# Protein levels in human U251 glioblastoma cells and in their isolated membranes, fresh or stored frozen (1 to 162 of 651)

U251 is a glioblastoma cell line whose isolated membranes are used to coat polymer nanoparticles. The coating is meant to let the particles home to tumour cells of the same type. Membranes were prepared by hypotonic lysis and homogenisation, a 10,000 g spin to remove debris, and a 100,000 g spin to pellet the membranes. Whole cells were compared with freshly isolated membranes and with membranes stored for six months at -80 °C in buffer with protease inhibitors.

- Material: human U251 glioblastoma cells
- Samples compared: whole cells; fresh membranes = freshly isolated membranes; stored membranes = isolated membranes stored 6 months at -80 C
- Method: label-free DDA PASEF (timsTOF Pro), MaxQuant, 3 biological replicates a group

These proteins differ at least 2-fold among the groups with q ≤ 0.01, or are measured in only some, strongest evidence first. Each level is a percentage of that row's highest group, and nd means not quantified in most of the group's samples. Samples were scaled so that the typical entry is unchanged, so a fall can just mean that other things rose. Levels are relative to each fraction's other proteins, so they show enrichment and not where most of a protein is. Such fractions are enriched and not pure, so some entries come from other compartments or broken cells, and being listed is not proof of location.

- RPS15 Small ribosomal subunit protein uS19: whole cells = <1, fresh membranes = 88, stored membranes = 100
- PARP4 Protein mono-ADP-ribosyltransferase PARP4: whole cells = 2, fresh membranes = 100, stored membranes = 72
- CHLSN Protein cholesin: whole cells = 3, fresh membranes = 100, stored membranes = 58
- RPL28 Large ribosomal subunit protein eL28: whole cells = 3, fresh membranes = 100, stored membranes = 80
- OAT Ornithine aminotransferase, mitochondrial: whole cells = 100, fresh membranes = 2, stored membranes = nd
- RPL37A Large ribosomal subunit protein eL43: whole cells = 3, fresh membranes = 100, stored membranes = 59
- PRKRA Interferon-inducible double-stranded RNA-dependent protein kinase activator A: whole cells = 3, fresh membranes = 97, stored membranes = 100
- LTV1 Protein LTV1 homolog: whole cells = 4, fresh membranes = 100, stored membranes = 61
- PPIF Peptidyl-prolyl cis-trans isomerase F, mitochondrial: whole cells = 100, fresh membranes = 2, stored membranes = nd
- MVP Major vault protein: whole cells = 4, fresh membranes = 81, stored membranes = 100
- RPL36 Large ribosomal subunit protein eL36: whole cells = 4, fresh membranes = 84, stored membranes = 100
- RPL14 Large ribosomal subunit protein eL14: whole cells = 5, fresh membranes = 100, stored membranes = 84
- RPL34 Large ribosomal subunit protein eL34: whole cells = 4, fresh membranes = 100, stored membranes = 72
- RPS6 Small ribosomal subunit protein eS6: whole cells = 5, fresh membranes = 97, stored membranes = 100
- TP53BP1 TP53-binding protein 1: whole cells = 100, fresh membranes = 2, stored membranes = 3
- PODXL Podocalyxin: whole cells = 3, fresh membranes = 100, stored membranes = 37
- RPL17 Large ribosomal subunit protein uL22: whole cells = 5, fresh membranes = 94, stored membranes = 100
- TSR1 Pre-rRNA-processing protein TSR1 homolog: whole cells = 3, fresh membranes = 100, stored membranes = 53
- CYCS Cytochrome c: whole cells = 100, fresh membranes = 12, stored membranes = 3
- PCM1 Pericentriolar material 1 protein: whole cells = 5, fresh membranes = 100, stored membranes = 74
- RPL10 Large ribosomal subunit protein uL16: whole cells = 6, fresh membranes = 92, stored membranes = 100
- RPL10A Large ribosomal subunit protein uL1: whole cells = 6, fresh membranes = 100, stored membranes = 88
- RPL35A Large ribosomal subunit protein eL33: whole cells = 6, fresh membranes = 100, stored membranes = 77
- NUP205 Nuclear pore complex protein Nup205: whole cells = 100, fresh membranes = 4, stored membranes = nd
- SPATS2L SPATS2-like protein: whole cells = 5, fresh membranes = 59, stored membranes = 100
- RPL6 Large ribosomal subunit protein eL6: whole cells = 6, fresh membranes = 95, stored membranes = 100
- RPS3A Small ribosomal subunit protein eS1: whole cells = 6, fresh membranes = 89, stored membranes = 100
- RPL7A Large ribosomal subunit protein eL8: whole cells = 6, fresh membranes = 96, stored membranes = 100
- RPL8 Large ribosomal subunit protein uL2: whole cells = 6, fresh membranes = 100, stored membranes = 92
- RPL26 Large ribosomal subunit protein uL24: whole cells = 6, fresh membranes = 89, stored membranes = 100
- ITGA2 Integrin alpha-2: whole cells = 4, fresh membranes = 38, stored membranes = 100
- RPL13 Large ribosomal subunit protein eL13: whole cells = 6, fresh membranes = 100, stored membranes = 100
- LARP1 La-related protein 1: whole cells = 4, fresh membranes = 80, stored membranes = 100
- HDGF Hepatoma-derived growth factor: whole cells = 100, fresh membranes = 3, stored membranes = nd
- RPL18A Large ribosomal subunit protein eL20: whole cells = 6, fresh membranes = 100, stored membranes = 65
- RPS17 Small ribosomal subunit protein eS17: whole cells = 6, fresh membranes = 100, stored membranes = 63
- RPL19 Large ribosomal subunit protein eL19: whole cells = 7, fresh membranes = 90, stored membranes = 100
- RPL31 Large ribosomal subunit protein eL31: whole cells = 7, fresh membranes = 96, stored membranes = 100
- RPL36A Large ribosomal subunit protein eL42: whole cells = 5, fresh membranes = 100, stored membranes = 88
- RPL27 Large ribosomal subunit protein eL27: whole cells = 7, fresh membranes = 100, stored membranes = 97
- RPL3 Large ribosomal subunit protein uL3: whole cells = 7, fresh membranes = 100, stored membranes = 82
- RPS9 Small ribosomal subunit protein uS4: whole cells = 7, fresh membranes = 100, stored membranes = 92
- H1-10 Histone H1.10: whole cells = 3, fresh membranes = 100, stored membranes = 66
- RPL24 Large ribosomal subunit protein eL24: whole cells = 7, fresh membranes = 85, stored membranes = 100
- GOT2 Aspartate aminotransferase, mitochondrial: whole cells = 100, fresh membranes = 4, stored membranes = 6
- RPL29 Large ribosomal subunit protein eL29: whole cells = 6, fresh membranes = 100, stored membranes = 100
- RPS14 Small ribosomal subunit protein uS11: whole cells = 7, fresh membranes = 75, stored membranes = 100
- NUMA1 Nuclear mitotic apparatus protein 1: whole cells = 100, fresh membranes = 3, stored membranes = 4
- RPL7 Large ribosomal subunit protein uL30: whole cells = 6, fresh membranes = 100, stored membranes = 96
- NASP Nuclear autoantigenic sperm protein: whole cells = 100, fresh membranes = 4, stored membranes = 6
- STAU2 Double-stranded RNA-binding protein Staufen homolog 2: whole cells = 4, fresh membranes = 100, stored membranes = 65
- ETFB Electron transfer flavoprotein subunit beta: whole cells = 100, fresh membranes = 5, stored membranes = 12
- GYS1 Glycogen [starch] synthase, muscle: whole cells = 5, fresh membranes = 54, stored membranes = 100
- RPL21 Large ribosomal subunit protein eL21: whole cells = 8, fresh membranes = 100, stored membranes = 99
- GLS Glutaminase kidney isoform, mitochondrial: whole cells = 100, fresh membranes = 5, stored membranes = nd
- RPL35 Large ribosomal subunit protein uL29: whole cells = 6, fresh membranes = 100, stored membranes = 97
- IARS2 Isoleucine--tRNA ligase, mitochondrial: whole cells = 100, fresh membranes = 2, stored membranes = 8
- HMGB1 High mobility group protein B1: whole cells = 100, fresh membranes = 23, stored membranes = 6
- RPL4 Large ribosomal subunit protein uL4: whole cells = 7, fresh membranes = 77, stored membranes = 100
- RPS23 Small ribosomal subunit protein uS12: whole cells = 8, fresh membranes = 100, stored membranes = 77
- NUP93 Nuclear pore complex protein Nup93: whole cells = 100, fresh membranes = 17, stored membranes = 4
- RPL18 Large ribosomal subunit protein eL18: whole cells = 7, fresh membranes = 86, stored membranes = 100
- RPS13 Small ribosomal subunit protein uS15: whole cells = 8, fresh membranes = 100, stored membranes = 72
- ACIN1 Apoptotic chromatin condensation inducer in the nucleus: whole cells = 100, fresh membranes = 2, stored membranes = nd
- RPL13A Large ribosomal subunit protein uL13: whole cells = 8, fresh membranes = 100, stored membranes = 70
- RPL32 Large ribosomal subunit protein eL32: whole cells = 8, fresh membranes = 99, stored membranes = 100
- RPS11 Small ribosomal subunit protein uS17: whole cells = 9, fresh membranes = 100, stored membranes = 73
- NUP62 Nuclear pore glycoprotein p62: whole cells = 100, fresh membranes = 4, stored membranes = nd
- CTCF Transcriptional repressor CTCF: whole cells = 4, fresh membranes = 100, stored membranes = 51
- RPL11 Large ribosomal subunit protein uL5: whole cells = 8, fresh membranes = 99, stored membranes = 100
- GOLM1 Golgi membrane protein 1: whole cells = 5, fresh membranes = 100, stored membranes = 74
- RPL27A Large ribosomal subunit protein uL15: whole cells = 9, fresh membranes = 100, stored membranes = 70
- ACO2 Aconitate hydratase, mitochondrial: whole cells = 100, fresh membranes = 7, stored membranes = 8
- RPL12 Large ribosomal subunit protein uL11: whole cells = 9, fresh membranes = 100, stored membranes = 78
- SARNP SAP domain-containing ribonucleoprotein: whole cells = 100, fresh membranes = 4, stored membranes = 6
- RPS18 Small ribosomal subunit protein uS13: whole cells = 9, fresh membranes = 99, stored membranes = 100
- ITGB3 Integrin beta-3: whole cells = 6, fresh membranes = 75, stored membranes = 100
- RPS27L Ribosomal protein eS27-like: whole cells = 7, fresh membranes = 100, stored membranes = 63
- FAM120A Constitutive coactivator of PPAR-gamma-like protein 1: whole cells = 10, fresh membranes = 100, stored membranes = 96
- RPS19 Small ribosomal subunit protein eS19: whole cells = 6, fresh membranes = 63, stored membranes = 100
- RPS3 Small ribosomal subunit protein uS3: whole cells = 7, fresh membranes = 100, stored membranes = 93
- MOV10 Helicase MOV-10: whole cells = 7, fresh membranes = 100, stored membranes = 53
- RPS20 Small ribosomal subunit protein uS10: whole cells = 10, fresh membranes = 99, stored membranes = 100
- ANXA4 Annexin A4: whole cells = 8, fresh membranes = 100, stored membranes = 69
- SRPK2 SRSF protein kinase 2: whole cells = 7, fresh membranes = 100, stored membranes = 60
- RPS16 Small ribosomal subunit protein uS9: whole cells = 11, fresh membranes = 100, stored membranes = 92
- RBM14 RNA-binding protein 14: whole cells = 100, fresh membranes = 9, stored membranes = 5
- RPS8 Small ribosomal subunit protein eS8: whole cells = 8, fresh membranes = 100, stored membranes = 82
- ACO1 Cytoplasmic aconitate hydratase: whole cells = 100, fresh membranes = 4, stored membranes = nd
- HLA-B HLA class I histocompatibility antigen, B alpha chain: whole cells = 10, fresh membranes = 72, stored membranes = 100
- RPL15 Large ribosomal subunit protein eL15: whole cells = 10, fresh membranes = 100, stored membranes = 87
- TPM2 Tropomyosin beta chain: whole cells = 100, fresh membranes = 11, stored membranes = 8
- AGK Acylglycerol kinase, mitochondrial: whole cells = 100, fresh membranes = 5, stored membranes = nd
- IDH2 Isocitrate dehydrogenase [NADP], mitochondrial: whole cells = 100, fresh membranes = 6, stored membranes = 5
- SHTN1 Shootin-1: whole cells = 100, fresh membranes = 24, stored membranes = 6
- IGF2BP2 Insulin-like growth factor 2 mRNA-binding protein 2: whole cells = 10, fresh membranes = 100, stored membranes = 99
- C11orf98 Uncharacterized protein C11orf98: whole cells = 7, fresh membranes = 100, stored membranes = 56
- HINT2 Adenosine 5'-monophosphoramidase HINT2: whole cells = 100, fresh membranes = 5, stored membranes = 6
- SERBP1 SERPINE1 mRNA-binding protein 1: whole cells = 11, fresh membranes = 100, stored membranes = 92
- MDH2 Malate dehydrogenase, mitochondrial: whole cells = 100, fresh membranes = 10, stored membranes = 12
- TPP2 Tripeptidyl-peptidase 2: whole cells = 6, fresh membranes = 100, stored membranes = 68
- RPL30 Large ribosomal subunit protein eL30: whole cells = 10, fresh membranes = 100, stored membranes = 84
- C8orf33 UPF0488 protein C8orf33: whole cells = 6, fresh membranes = 100, stored membranes = 70
- STMN1 Stathmin: whole cells = 100, fresh membranes = 22, stored membranes = 7
- LARS1 Leucine--tRNA ligase, cytoplasmic: whole cells = 10, fresh membranes = 78, stored membranes = 100
- PABPC4 Polyadenylate-binding protein 4: whole cells = 9, fresh membranes = 100, stored membranes = 67
- HCFC1 Host cell factor 1: whole cells = 100, fresh membranes = 6, stored membranes = nd
- DHX30 ATP-dependent RNA helicase DHX30: whole cells = 6, fresh membranes = 83, stored membranes = 100
- TPM1 Tropomyosin alpha-1 chain: whole cells = 100, fresh membranes = 15, stored membranes = 6
- PRPF3 U4/U6 small nuclear ribonucleoprotein Prp3: whole cells = 5, fresh membranes = 100, stored membranes = 52
- FAU Ubiquitin-like FUBI-ribosomal protein eS30 fusion protein: whole cells = 9, fresh membranes = 100, stored membranes = 45
- RPS4X Small ribosomal subunit protein eS4, X isoform: whole cells = 10, fresh membranes = 100, stored membranes = 82
- ALDH7A1 Alpha-aminoadipic semialdehyde dehydrogenase: whole cells = 100, fresh membranes = 8, stored membranes = 8
- CBX3 Chromobox protein homolog 3: whole cells = 100, fresh membranes = 7, stored membranes = 6
- RPS2 Small ribosomal subunit protein uS5: whole cells = 11, fresh membranes = 100, stored membranes = 82
- DLD Dihydrolipoyl dehydrogenase, mitochondrial: whole cells = 100, fresh membranes = 11, stored membranes = 11
- LARP4B La-related protein 4B: whole cells = 5, fresh membranes = 100, stored membranes = 36
- JPT1 Jupiter microtubule associated homolog 1: whole cells = 100, fresh membranes = 7, stored membranes = nd
- YBX1 Y-box-binding protein 1: whole cells = 11, fresh membranes = 100, stored membranes = 96
- DARS1 Aspartate--tRNA ligase, cytoplasmic: whole cells = 11, fresh membranes = 48, stored membranes = 100
- NUP107 Nuclear pore complex protein Nup107: whole cells = 100, fresh membranes = 6, stored membranes = nd
- YBX3 Y-box-binding protein 3: whole cells = 6, fresh membranes = 100, stored membranes = 74
- RPS15A Small ribosomal subunit protein uS8: whole cells = 9, fresh membranes = 100, stored membranes = 58
- RPS25 Small ribosomal subunit protein eS25: whole cells = 10, fresh membranes = 100, stored membranes = 92
- SRRM2 Serine/arginine repetitive matrix protein 2: whole cells = 100, fresh membranes = 8, stored membranes = 4
- EPRS1 Bifunctional glutamate/proline--tRNA ligase: whole cells = 11, fresh membranes = 59, stored membranes = 100
- RPS7 Small ribosomal subunit protein eS7: whole cells = 13, fresh membranes = 90, stored membranes = 100
- RPL23A Large ribosomal subunit protein uL23: whole cells = 10, fresh membranes = 100, stored membranes = 97
- NSFL1C NSFL1 cofactor p47: whole cells = 100, fresh membranes = 25, stored membranes = 8
- BYSL Bystin: whole cells = 4, fresh membranes = 100, stored membranes = 61
- PNO1 RNA-binding protein PNO1: whole cells = 5, fresh membranes = 100, stored membranes = 47
- MMUT Methylmalonyl-CoA mutase, mitochondrial: whole cells = 100, fresh membranes = 6, stored membranes = nd
- IGF2BP3 Insulin-like growth factor 2 mRNA-binding protein 3: whole cells = 9, fresh membranes = 100, stored membranes = 67
- ETFA Electron transfer flavoprotein subunit alpha, mitochondrial: whole cells = 100, fresh membranes = 8, stored membranes = 6
- ASCC3 Activating signal cointegrator 1 complex subunit 3: whole cells = 6, fresh membranes = 93, stored membranes = 100
- CD63 CD63 antigen: whole cells = 6, fresh membranes = 18, stored membranes = 100
- CD47 Leukocyte surface antigen CD47: whole cells = 9, fresh membranes = 80, stored membranes = 100
- TRMT1L tRNA (guanine(27)-N(2))-dimethyltransferase: whole cells = 5, fresh membranes = 100, stored membranes = 42
- PURB Transcriptional regulator protein Pur-beta: whole cells = 8, fresh membranes = 81, stored membranes = 100
- DUT Deoxyuridine 5'-triphosphate nucleotidohydrolase, mitochondrial: whole cells = 100, fresh membranes = 7, stored membranes = nd
- AIMP1 Aminoacyl tRNA synthase complex-interacting multifunctional protein 1: whole cells = 10, fresh membranes = 68, stored membranes = 100
- DYNC1LI2 Cytoplasmic dynein 1 light intermediate chain 2: whole cells = 12, fresh membranes = 41, stored membranes = 100
- ANXA6 Annexin A6: whole cells = 12, fresh membranes = 100, stored membranes = 60
- RPL9 Large ribosomal subunit protein uL6: whole cells = 10, fresh membranes = 49, stored membranes = 100
- GRWD1 Glutamate-rich WD repeat-containing protein 1: whole cells = 11, fresh membranes = 100, stored membranes = 90
- PCNA Proliferating cell nuclear antigen: whole cells = 100, fresh membranes = 13, stored membranes = 11
- PTMA Prothymosin alpha: whole cells = 100, fresh membranes = 19, stored membranes = 7
- H1-4 Histone H1.4: whole cells = 11, fresh membranes = 100, stored membranes = 80
- PLCD3 1-phosphatidylinositol 4,5-bisphosphate phosphodiesterase delta-3: whole cells = 7, fresh membranes = 100, stored membranes = 80
- TRMT6 tRNA (adenine(58)-N(1))-methyltransferase non-catalytic subunit TRM6: whole cells = 5, fresh membranes = 47, stored membranes = 100
- RPL5 Large ribosomal subunit protein uL18: whole cells = 10, fresh membranes = 100, stored membranes = 48
- RPS12 Small ribosomal subunit protein eS12: whole cells = 14, fresh membranes = 100, stored membranes = 65
- RPS24 Small ribosomal subunit protein eS24: whole cells = 6, fresh membranes = 16, stored membranes = 100
- FMR1 Fragile X messenger ribonucleoprotein 1: whole cells = 11, fresh membranes = 85, stored membranes = 100
- ECHS1 Enoyl-CoA hydratase, mitochondrial: whole cells = 100, fresh membranes = 9, stored membranes = 7
- PCNP PEST proteolytic signal-containing nuclear protein: whole cells = 100, fresh membranes = 8, stored membranes = nd
- RPS27 Small ribosomal subunit protein eS27: whole cells = 14, fresh membranes = 100, stored membranes = 76
- POP1 Ribonucleases P/MRP protein subunit POP1: whole cells = 11, fresh membranes = 100, stored membranes = 56
- HMGB2 High mobility group protein B2: whole cells = 100, fresh membranes = 28, stored membranes = 8
- ATP6V1D V-type proton ATPase subunit D: whole cells = 9, fresh membranes = 59, stored membranes = 100
- GART Trifunctional purine biosynthetic protein adenosine-3: whole cells = 100, fresh membranes = 37, stored membranes = 8
- IARS1 Isoleucine--tRNA ligase, cytoplasmic: whole cells = 12, fresh membranes = 37, stored membranes = 100

Many ribosomal proteins are at their highest in the membrane pellets, and surface proteins such as podocalyxin, integrin alpha-2 and the monocarboxylate transporter MCT1 (SLC16A1) are also enriched there. This fits a crude high-speed pellet that carries ribosomes along with plasma membrane. Mitochondrial and nuclear proteins such as ornithine aminotransferase, cyclophilin F, cytochrome c, 53BP1 and Nup205 peak in whole cells and are low or not detected in the membrane preparations, which still contain many non-plasma-membrane proteins.